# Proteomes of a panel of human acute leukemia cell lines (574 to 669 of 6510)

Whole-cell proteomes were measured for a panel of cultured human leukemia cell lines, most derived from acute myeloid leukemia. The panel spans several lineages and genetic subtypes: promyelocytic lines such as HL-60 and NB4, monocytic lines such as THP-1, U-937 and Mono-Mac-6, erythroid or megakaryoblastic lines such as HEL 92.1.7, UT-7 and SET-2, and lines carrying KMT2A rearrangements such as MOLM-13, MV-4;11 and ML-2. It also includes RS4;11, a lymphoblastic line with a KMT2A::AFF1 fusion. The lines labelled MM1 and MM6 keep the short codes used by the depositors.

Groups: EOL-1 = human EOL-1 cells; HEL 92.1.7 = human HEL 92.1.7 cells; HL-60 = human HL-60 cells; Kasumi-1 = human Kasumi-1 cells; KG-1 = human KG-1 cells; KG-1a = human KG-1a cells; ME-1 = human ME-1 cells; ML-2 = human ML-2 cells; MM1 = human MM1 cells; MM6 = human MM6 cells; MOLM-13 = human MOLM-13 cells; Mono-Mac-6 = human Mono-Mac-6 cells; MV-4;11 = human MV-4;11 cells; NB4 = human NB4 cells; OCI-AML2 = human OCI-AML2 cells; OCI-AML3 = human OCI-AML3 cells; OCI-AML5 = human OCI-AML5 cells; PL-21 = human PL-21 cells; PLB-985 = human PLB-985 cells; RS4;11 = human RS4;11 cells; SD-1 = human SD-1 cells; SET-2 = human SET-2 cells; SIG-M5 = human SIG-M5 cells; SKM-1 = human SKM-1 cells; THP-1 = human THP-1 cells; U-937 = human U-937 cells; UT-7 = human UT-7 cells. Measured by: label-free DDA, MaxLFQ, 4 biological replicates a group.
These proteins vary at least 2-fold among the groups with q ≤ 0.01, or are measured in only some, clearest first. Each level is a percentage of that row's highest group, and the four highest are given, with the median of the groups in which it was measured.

{"symbol": "PDP1", "protein id": "Q9P0J1", "name": "[Pyruvate dehydrogenase [acetyl-transferring]]-phosphatase 1, mitochondrial", "levels": "ME-1 (100), OCI-AML3 (67), MM1 (61), MOLM-13 (54), median of 27 (26)"}
{"symbol": "DTX3L", "protein id": "Q8TDB6", "name": "E3 ubiquitin-protein ligase DTX3L", "levels": "SET-2 (100), KG-1 (95), KG-1a (90), RS4;11 (49), median of 25 (24)"}
{"symbol": "PLD4", "protein id": "Q96BZ4", "name": "5'-3' exonuclease PLD4", "levels": "THP-1 (100), OCI-AML5 (79), MM1 (66), MV-4;11 (60), median of 17 (19)"}
{"symbol": "CTSZ", "protein id": "Q9UBR2", "name": "Cathepsin Z", "levels": "OCI-AML5 (100), MM6 (79), Mono-Mac-6 (75), SKM-1 (72), median of 25 (47)"}
{"symbol": "RLF", "protein id": "Q13129", "name": "Zinc finger protein Rlf", "levels": "THP-1 (100), MOLM-13 (2), OCI-AML3 (1), KG-1 (<1), median of 15 (<1)"}
{"symbol": "APAF1", "protein id": "O14727", "name": "Apoptotic protease-activating factor 1", "levels": "ML-2 (100), OCI-AML3 (92), MOLM-13 (70), SIG-M5 (70), median of 27 (22)"}
{"symbol": "PLEC", "protein id": "Q15149", "name": "Plectin", "levels": "U-937 (100), SKM-1 (79), OCI-AML2 (65), MOLM-13 (63), median of 27 (34)"}
{"symbol": "MKI67", "protein id": "P46013", "name": "Proliferation marker protein Ki-67", "levels": "OCI-AML2 (100), HEL 92.1.7 (90), RS4;11 (89), PLB-985 (83), median of 27 (62)"}
{"symbol": "CPT1A", "protein id": "P50416", "name": "Carnitine O-palmitoyltransferase 1, liver isoform", "levels": "ME-1 (100), HL-60 (48), UT-7 (29), OCI-AML5 (28), median of 27 (18)"}
{"symbol": "PDLIM5", "protein id": "Q96HC4", "name": "PDZ and LIM domain protein 5", "levels": "SET-2 (100), HEL 92.1.7 (68), UT-7 (54), PL-21 (45), median of 27 (18)"}
{"symbol": "CPNE2", "protein id": "Q96FN4", "name": "Copine-2", "levels": "PL-21 (100), MM1 (71), OCI-AML3 (70), SKM-1 (68), median of 26 (37)"}
{"symbol": "PLOD1", "protein id": "Q02809", "name": "Procollagen-lysine,2-oxoglutarate 5-dioxygenase 1", "levels": "U-937 (100), MOLM-13 (82), HL-60 (81), Kasumi-1 (72), median of 27 (35)"}
{"symbol": "HOMER3", "protein id": "Q9NSC5", "name": "Homer protein homolog 3", "levels": "ML-2 (100), PL-21 (56), MOLM-13 (45), NB4 (44), median of 21 (29)"}
{"symbol": "DNASE2", "protein id": "O00115", "name": "Deoxyribonuclease-2-alpha", "levels": "ML-2 (100), MM1 (92), U-937 (64), Mono-Mac-6 (57), median of 19 (19)"}
{"symbol": "PTK2B", "protein id": "Q14289", "name": "Protein-tyrosine kinase 2-beta", "levels": "OCI-AML3 (100), OCI-AML5 (89), OCI-AML2 (86), RS4;11 (75), median of 27 (36)"}
{"symbol": "ANO6", "protein id": "Q4KMQ2", "name": "Anoctamin-6", "levels": "THP-1 (100), ML-2 (59), OCI-AML3 (57), MM1 (41), median of 27 (28)"}
{"symbol": "DIAPH3", "protein id": "Q9NSV4", "name": "Protein diaphanous homolog 3", "levels": "PL-21 (100), U-937 (84), ML-2 (76), UT-7 (49), median of 26 (12)"}
{"symbol": "FKBP5", "protein id": "Q13451", "name": "Peptidyl-prolyl cis-trans isomerase FKBP5", "levels": "ME-1 (100), KG-1 (80), RS4;11 (73), SKM-1 (72), median of 27 (44)"}
{"symbol": "HMGB3", "protein id": "O15347", "name": "High mobility group protein B3", "levels": "SIG-M5 (100), PL-21 (74), NB4 (72), OCI-AML2 (67), median of 26 (38)"}
{"symbol": "NME3", "protein id": "Q13232", "name": "Nucleoside diphosphate kinase 3", "levels": "ME-1 (100), HL-60 (90), THP-1 (53), MM1 (52), median of 19 (20)"}
{"symbol": "DUSP23", "protein id": "Q9BVJ7", "name": "Dual specificity protein phosphatase 23", "levels": "SKM-1 (100), HEL 92.1.7 (68), PL-21 (57), PLB-985 (48), median of 26 (25)"}
{"symbol": "ASAP1", "protein id": "Q9ULH1", "name": "Arf-GAP with SH3 domain, ANK repeat and PH domain-containing protein 1", "levels": "SIG-M5 (100), PL-21 (90), SKM-1 (76), OCI-AML2 (51), median of 27 (30)"}
{"symbol": "POLE", "protein id": "Q07864", "name": "DNA polymerase epsilon catalytic subunit A", "levels": "HL-60 (100), NB4 (94), ML-2 (89), KG-1a (81), median of 27 (50)"}
{"symbol": "TAMM41", "protein id": "Q96BW9", "name": "Phosphatidate cytidylyltransferase, mitochondrial", "levels": "HL-60 (100), PLB-985 (55), KG-1 (53), U-937 (46), median of 27 (24)"}
{"symbol": "MARCKSL1", "protein id": "P49006", "name": "MARCKS-related protein", "levels": "KG-1 (100), ME-1 (83), SD-1 (80), RS4;11 (68), median of 27 (45)"}
{"symbol": "PARVG", "protein id": "Q9HBI0", "name": "Gamma-parvin", "levels": "MM1 (100), MM6 (90), ML-2 (87), THP-1 (86), median of 27 (52)"}
{"symbol": "CYB5R1", "protein id": "Q9UHQ9", "name": "NADH-cytochrome b5 reductase 1", "levels": "SET-2 (100), OCI-AML3 (97), MM1 (91), OCI-AML2 (78), median of 27 (46)"}
{"symbol": "FYB1", "protein id": "O15117", "name": "FYN-binding protein 1", "levels": "PL-21 (100), ME-1 (53), MM1 (51), U-937 (34), median of 22 (12)"}
{"symbol": "KIF14", "protein id": "Q15058", "name": "Kinesin-like protein KIF14", "levels": "U-937 (100), MM6 (100), KG-1 (99), UT-7 (99), median of 27 (32)"}
{"symbol": "DAGLB", "protein id": "Q8NCG7", "name": "Diacylglycerol lipase-beta", "levels": "Kasumi-1 (100), ME-1 (89), HL-60 (71), ML-2 (53), median of 27 (33)"}
{"symbol": "FLOT2", "protein id": "Q14254", "name": "Flotillin-2", "levels": "UT-7 (100), HEL 92.1.7 (91), SET-2 (71), SD-1 (66), median of 27 (34)"}
{"symbol": "MYOF", "protein id": "Q9NZM1", "name": "Myoferlin", "levels": "OCI-AML3 (100), MM6 (30), Mono-Mac-6 (14), OCI-AML5 (8), median of 23 (2)"}
{"symbol": "CMAS", "protein id": "Q8NFW8", "name": "N-acylneuraminate cytidylyltransferase", "levels": "HEL 92.1.7 (100), SET-2 (60), UT-7 (48), NB4 (47), median of 27 (19)"}
{"symbol": "RNASEL", "protein id": "Q05823", "name": "2-5A-dependent ribonuclease", "levels": "OCI-AML3 (100), ML-2 (50), SKM-1 (43), THP-1 (39), median of 27 (26)"}
{"symbol": "CBFA2T3", "protein id": "O75081", "name": "Protein CBFA2T3", "levels": "SET-2 (100), UT-7 (93), KG-1 (44), KG-1a (29), median of 18 (10)"}
{"symbol": "MACROH2A2", "protein id": "Q9P0M6", "name": "Core histone macro-H2A.2", "levels": "SKM-1 (100), THP-1 (39), ME-1 (34), Kasumi-1 (34), median of 27 (8)"}
{"symbol": "LGALS8", "protein id": "O00214", "name": "Galectin-8", "levels": "U-937 (100), OCI-AML2 (78), SET-2 (74), OCI-AML5 (74), median of 27 (39)"}
{"symbol": "ZFAND1", "protein id": "Q8TCF1", "name": "AN1-type zinc finger protein 1", "levels": "MOLM-13 (100), KG-1 (92), UT-7 (55), OCI-AML3 (53), median of 27 (34)"}
{"symbol": "MEIS1", "protein id": "O00470", "name": "Homeobox protein Meis1", "levels": "MM6 (100), MM1 (87), Mono-Mac-6 (79), HEL 92.1.7 (58), median of 22 (29)"}
{"symbol": "NT5C3A", "protein id": "Q9H0P0", "name": "Cytosolic 5'-nucleotidase 3A", "levels": "SET-2 (100), SD-1 (90), ME-1 (67), NB4 (53), median of 27 (29)"}
{"symbol": "CCDC50", "protein id": "Q8IVM0", "name": "Coiled-coil domain-containing protein 50", "levels": "SD-1 (100), KG-1a (53), OCI-AML2 (41), SET-2 (40), median of 23 (21)"}
{"symbol": "RB1", "protein id": "P06400", "name": "Retinoblastoma-associated protein", "levels": "RS4;11 (100), ML-2 (77), THP-1 (64), PL-21 (56), median of 27 (34)"}
{"symbol": "PRKD2", "protein id": "Q9BZL6", "name": "Serine/threonine-protein kinase D2", "levels": "KG-1a (100), SET-2 (67), SD-1 (63), NB4 (55), median of 27 (18)"}
{"symbol": "AFDN", "protein id": "P55196", "name": "Afadin", "levels": "UT-7 (100), EOL-1 (78), SD-1 (67), SKM-1 (58), median of 16 (22)"}
{"symbol": "ARHGAP18", "protein id": "Q8N392", "name": "Rho GTPase-activating protein 18", "levels": "UT-7 (100), SD-1 (85), MOLM-13 (77), SET-2 (49), median of 24 (26)"}
{"symbol": "LCP2", "protein id": "Q13094", "name": "Lymphocyte cytosolic protein 2", "levels": "UT-7 (100), KG-1 (87), KG-1a (74), PLB-985 (50), median of 27 (26)"}
{"symbol": "FTH1", "protein id": "P02794", "name": "Ferritin heavy chain", "levels": "KG-1a (100), HL-60 (68), SD-1 (55), MM1 (50), median of 27 (21)"}
{"symbol": "GMDS", "protein id": "O60547", "name": "GDP-mannose 4,6 dehydratase", "levels": "ME-1 (100), KG-1 (95), KG-1a (82), Kasumi-1 (56), median of 27 (33)"}
{"symbol": "ACSS2", "protein id": "Q9NR19", "name": "Acetyl-coenzyme A synthetase, cytoplasmic", "levels": "MOLM-13 (100), MV-4;11 (51), PL-21 (50), ML-2 (50), median of 25 (23)"}
{"symbol": "CAP1", "protein id": "Q01518", "name": "Adenylyl cyclase-associated protein 1", "levels": "THP-1 (100), MOLM-13 (27), OCI-AML2 (21), MM1 (21), median of 27 (16)"}
{"symbol": "PCCA", "protein id": "P05165", "name": "Propionyl-CoA carboxylase alpha chain, mitochondrial", "levels": "MM1 (100), ME-1 (88), Mono-Mac-6 (69), SET-2 (69), median of 23 (40)"}
{"symbol": "GLIPR2", "protein id": "Q9H4G4", "name": "Golgi-associated plant pathogenesis-related protein 1", "levels": "OCI-AML2 (100), MM1 (95), SKM-1 (67), OCI-AML3 (63), median of 21 (38)"}
{"symbol": "HS1BP3", "protein id": "Q53T59", "name": "HCLS1-binding protein 3", "levels": "U-937 (100), ML-2 (39), MM6 (38), Mono-Mac-6 (35), median of 25 (18)"}
{"symbol": "TAX1BP1", "protein id": "Q86VP1", "name": "Tax1-binding protein 1", "levels": "U-937 (100), SIG-M5 (63), PL-21 (39), MM6 (34), median of 27 (12)"}
{"symbol": "JAK3", "protein id": "P52333", "name": "Tyrosine-protein kinase JAK3", "levels": "KG-1a (100), KG-1 (46), SD-1 (42), U-937 (24), median of 22 (4)"}
{"symbol": "ACADVL", "protein id": "P49748", "name": "Very long-chain specific acyl-CoA dehydrogenase, mitochondrial", "levels": "MV-4;11 (100), OCI-AML3 (98), ML-2 (91), MM1 (86), median of 27 (46)"}
{"symbol": "CLIP2", "protein id": "Q9UDT6", "name": "CAP-Gly domain-containing linker protein 2", "levels": "SD-1 (100), KG-1 (54), RS4;11 (47), NB4 (24), median of 19 (6)"}
{"symbol": "MINPP1", "protein id": "Q9UNW1", "name": "Multiple inositol polyphosphate phosphatase 1", "levels": "UT-7 (100), SET-2 (39), MM6 (24), HEL 92.1.7 (19), median of 20 (5)"}
{"symbol": "CPVL", "protein id": "Q9H3G5", "name": "Probable serine carboxypeptidase CPVL", "levels": "SET-2 (100), HEL 92.1.7 (96), U-937 (52), SKM-1 (37), median of 12 (20)"}
{"symbol": "FLNB", "protein id": "O75369", "name": "Filamin-B", "levels": "ML-2 (100), OCI-AML2 (80), MM1 (66), EOL-1 (58), median of 27 (26)"}
{"symbol": "PACS1", "protein id": "Q6VY07", "name": "Phosphofurin acidic cluster sorting protein 1", "levels": "ME-1 (100), SET-2 (81), SD-1 (72), Kasumi-1 (67), median of 23 (24)"}
{"symbol": "SLC25A15", "protein id": "Q9Y619", "name": "Mitochondrial ornithine transporter 1", "levels": "ML-2 (100), ME-1 (77), SET-2 (76), SKM-1 (62), median of 26 (27)"}
{"symbol": "DGKZ", "protein id": "Q13574", "name": "Diacylglycerol kinase zeta", "levels": "ML-2 (100), Kasumi-1 (77), EOL-1 (59), OCI-AML2 (55), median of 27 (37)"}
{"symbol": "DOP1B", "protein id": "Q9Y3R5", "name": "Protein DOP1B", "levels": "U-937 (100), OCI-AML2 (58), SKM-1 (49), PLB-985 (33), median of 26 (18)"}
{"symbol": "KEAP1", "protein id": "Q14145", "name": "Kelch-like ECH-associated protein 1", "levels": "UT-7 (100), NB4 (44), SET-2 (29), KG-1a (22), median of 27 (12)"}
{"symbol": "ALDH4A1", "protein id": "P30038", "name": "Delta-1-pyrroline-5-carboxylate dehydrogenase, mitochondrial", "levels": "SET-2 (100), UT-7 (46), OCI-AML2 (45), MM1 (44), median of 27 (20)"}
{"symbol": "LPCAT2", "protein id": "Q7L5N7", "name": "Lysophosphatidylcholine acyltransferase 2", "levels": "SKM-1 (100), HL-60 (96), PLB-985 (70), OCI-AML5 (66), median of 24 (26)"}
{"symbol": "ALAD", "protein id": "P13716", "name": "Delta-aminolevulinic acid dehydratase", "levels": "MM1 (100), OCI-AML3 (67), OCI-AML5 (56), SET-2 (56), median of 27 (21)"}
{"symbol": "BUB1B", "protein id": "O60566", "name": "Mitotic checkpoint serine/threonine-protein kinase BUB1 beta", "levels": "U-937 (100), RS4;11 (77), KG-1 (53), PL-21 (51), median of 27 (30)"}
{"symbol": "STAT2", "protein id": "P52630", "name": "Signal transducer and activator of transcription 2", "levels": "SET-2 (100), ML-2 (75), MV-4;11 (66), EOL-1 (57), median of 27 (30)"}
{"symbol": "P4HB", "protein id": "P07237", "name": "Protein disulfide-isomerase", "levels": "Mono-Mac-6 (100), HL-60 (90), MM6 (71), PL-21 (65), median of 27 (40)"}
{"symbol": "ASMTL", "protein id": "O95671", "name": "Probable bifunctional dTTP/UTP pyrophosphatase/methyltransferase protein", "levels": "KG-1 (100), MV-4;11 (75), SET-2 (69), RS4;11 (69), median of 27 (25)"}
{"symbol": "MAP2K3", "protein id": "P46734", "name": "Dual specificity mitogen-activated protein kinase kinase 3", "levels": "SIG-M5 (100), HL-60 (81), OCI-AML3 (77), HEL 92.1.7 (74), median of 27 (44)"}
{"symbol": "CYBA", "protein id": "P13498", "name": "Cytochrome b-245 light chain", "levels": "OCI-AML3 (100), MOLM-13 (90), EOL-1 (89), THP-1 (89), median of 24 (59)"}
{"symbol": "CPPED1", "protein id": "Q9BRF8", "name": "Serine/threonine-protein phosphatase CPPED1", "levels": "MOLM-13 (100), UT-7 (93), OCI-AML3 (88), MM1 (61), median of 26 (43)"}
{"symbol": "PUDP", "protein id": "Q08623", "name": "Pseudouridine-5'-phosphatase", "levels": "SET-2 (100), SD-1 (75), NB4 (56), SKM-1 (56), median of 27 (27)"}
{"symbol": "GPHN", "protein id": "Q9NQX3", "name": "Gephyrin", "levels": "SD-1 (100), KG-1a (89), SET-2 (55), KG-1 (53), median of 23 (31)"}
{"symbol": "TOMM6", "protein id": "Q96B49", "name": "Mitochondrial import receptor subunit TOM6 homolog", "levels": "HL-60 (100), KG-1a (39), KG-1 (38), Kasumi-1 (38), median of 27 (23)"}
{"symbol": "MSRA", "protein id": "Q9UJ68", "name": "Mitochondrial peptide methionine sulfoxide reductase", "levels": "SKM-1 (100), OCI-AML3 (86), U-937 (84), MV-4;11 (84), median of 26 (51)"}
{"symbol": "DIAPH2", "protein id": "O60879", "name": "Protein diaphanous homolog 2", "levels": "Mono-Mac-6 (100), U-937 (95), PL-21 (93), SKM-1 (87), median of 26 (51)"}
{"symbol": "CASP4", "protein id": "P49662", "name": "Caspase-4", "levels": "KG-1a (100), MM6 (48), MM1 (38), SET-2 (37), median of 27 (23)"}
{"symbol": "RNPEP", "protein id": "Q9H4A4", "name": "Aminopeptidase B", "levels": "OCI-AML2 (100), OCI-AML3 (71), OCI-AML5 (69), Mono-Mac-6 (67), median of 27 (30)"}
{"symbol": "SYTL1", "protein id": "Q8IYJ3", "name": "Synaptotagmin-like protein 1", "levels": "SKM-1 (100), MOLM-13 (92), NB4 (46), ME-1 (39), median of 19 (23)"}
{"symbol": "DOCK2", "protein id": "Q92608", "name": "Dedicator of cytokinesis protein 2", "levels": "KG-1 (100), PLB-985 (96), ME-1 (91), SKM-1 (90), median of 27 (58)"}
{"symbol": "PCLAF", "protein id": "Q15004", "name": "PCNA-associated factor", "levels": "U-937 (100), RS4;11 (78), KG-1 (72), UT-7 (59), median of 27 (34)"}
{"symbol": "CTSH", "protein id": "P09668", "name": "Pro-cathepsin H", "levels": "SD-1 (100), NB4 (52), OCI-AML5 (49), MM1 (40), median of 15 (17)"}
{"symbol": "POMP", "protein id": "Q9Y244", "name": "Proteasome maturation protein", "levels": "Mono-Mac-6 (100), HL-60 (79), MM6 (79), NB4 (66), median of 27 (26)"}
{"symbol": "EZR", "protein id": "P15311", "name": "Ezrin", "levels": "SD-1 (100), RS4;11 (96), THP-1 (87), NB4 (74), median of 27 (46)"}
{"symbol": "OSBPL1A", "protein id": "Q9BXW6", "name": "Oxysterol-binding protein-related protein 1", "levels": "MM1 (100), Mono-Mac-6 (73), MM6 (41), THP-1 (39), median of 26 (21)"}
{"symbol": "FCER1G", "protein id": "P30273", "name": "High affinity immunoglobulin epsilon receptor subunit gamma", "levels": "THP-1 (100), PL-21 (95), OCI-AML3 (89), U-937 (73), median of 18 (43)"}
{"symbol": "DOK2", "protein id": "O60496", "name": "Docking protein 2", "levels": "MOLM-13 (100), SKM-1 (77), MV-4;11 (74), OCI-AML3 (65), median of 22 (22)"}
{"symbol": "ARRB2", "protein id": "P32121", "name": "Beta-arrestin-2", "levels": "OCI-AML5 (100), U-937 (99), KG-1 (85), RS4;11 (77), median of 27 (42)"}
{"symbol": "CD99", "protein id": "P14209", "name": "CD99 antigen", "levels": "U-937 (100), Kasumi-1 (93), KG-1 (93), OCI-AML2 (75), median of 26 (44)"}
{"symbol": "CENPF", "protein id": "P49454", "name": "Centromere protein F", "levels": "OCI-AML3 (100), OCI-AML2 (97), RS4;11 (90), SKM-1 (85), median of 27 (49)"}
{"symbol": "GALK2", "protein id": "Q01415", "name": "N-acetylgalactosamine kinase", "levels": "U-937 (100), PL-21 (59), SET-2 (51), HEL 92.1.7 (51), median of 27 (31)"}
{"symbol": "GLO1", "protein id": "Q04760", "name": "Lactoylglutathione lyase", "levels": "U-937 (100), OCI-AML3 (31), THP-1 (29), OCI-AML2 (28), median of 27 (15)"}